**Amino acids, glucose and lactate in the perfusate of human circulatory-death donor kidneys during normothermic perfusion**

Human kidneys donated after circulatory death, which suffer a period of warm ischemia before retrieval, were declined for transplantation, cold-stored, flushed and then perfused ex situ at body temperature with a red blood cell-based perfusate for four hours. Perfusate was sampled before connection, every 15 minutes during the first hour and hourly thereafter. Glucose, lactate and amino acids were measured by targeted HILIC LC-MS.

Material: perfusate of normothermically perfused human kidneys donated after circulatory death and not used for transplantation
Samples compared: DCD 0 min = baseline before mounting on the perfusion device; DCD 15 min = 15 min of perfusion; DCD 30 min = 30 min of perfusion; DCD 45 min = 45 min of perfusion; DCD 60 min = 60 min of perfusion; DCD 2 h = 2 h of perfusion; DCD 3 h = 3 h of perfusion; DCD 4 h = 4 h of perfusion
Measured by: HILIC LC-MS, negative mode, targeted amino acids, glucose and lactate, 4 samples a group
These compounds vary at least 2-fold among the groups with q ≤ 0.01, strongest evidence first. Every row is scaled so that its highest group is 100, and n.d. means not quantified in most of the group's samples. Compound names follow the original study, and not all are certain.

| Compound | DCD 0 min | DCD 15 min | DCD 30 min | DCD 45 min | DCD 60 min | DCD 2 h | DCD 3 h | DCD 4 h |
| --- | --- | --- | --- | --- | --- | --- | --- | --- |
| Methionine | <1 | 8 | 19 | 28 | 36 | 65 | 85 | 100 |
| Tyrosine | 3 | 9 | 15 | 21 | 28 | 54 | 80 | 100 |
| Threonine | 4 | 13 | 24 | 33 | 42 | 69 | 92 | 100 |
| Alanine | 3 | 15 | 27 | 37 | 47 | 74 | 90 | 100 |
| Serine | 2 | 9 | 16 | 22 | 30 | 59 | 87 | 100 |
| Asparagine | 3 | 12 | 24 | 35 | 45 | 75 | 94 | 100 |
| Tryptophan | 5 | 13 | 23 | 31 | 39 | 65 | 90 | 100 |
| Valine | 13 | 26 | 40 | 51 | 61 | 80 | 90 | 100 |
| Phenylalanine | 15 | 31 | 52 | 69 | 78 | 97 | 100 | 96 |
| Arginine | 14 | 42 | 69 | 84 | 98 | 100 | 81 | 71 |
| Proline | 12 | 27 | 44 | 57 | 71 | 90 | 100 | 95 |
| Leucine or Isoleucine | 16 | 40 | 65 | 80 | 90 | 100 | 84 | 91 |
| Glycine | 28 | 91 | 100 | 100 | 96 | 92 | 93 | 95 |
| Glutamic acid | 27 | 97 | 100 | 97 | 93 | 76 | 71 | 73 |
| Ornithine | 33 | 41 | 50 | 58 | 66 | 90 | 100 | 93 |
| Glutamine | 100 | 53 | 38 | 30 | 26 | 24 | 41 | 46 |

Many amino acids, including methionine, tyrosine, threonine, alanine and serine, accumulate steadily and peak at 4 h. Glutamine moves the other way: it is highest before connection and falls to about a quarter of that level by 1–2 h, in keeping with the kidney's known uptake of glutamine. Arginine peaks at 1–2 h and then declines while ornithine rises to a peak at 3 h; red blood cells in the perfusate may contribute to some of these shifts.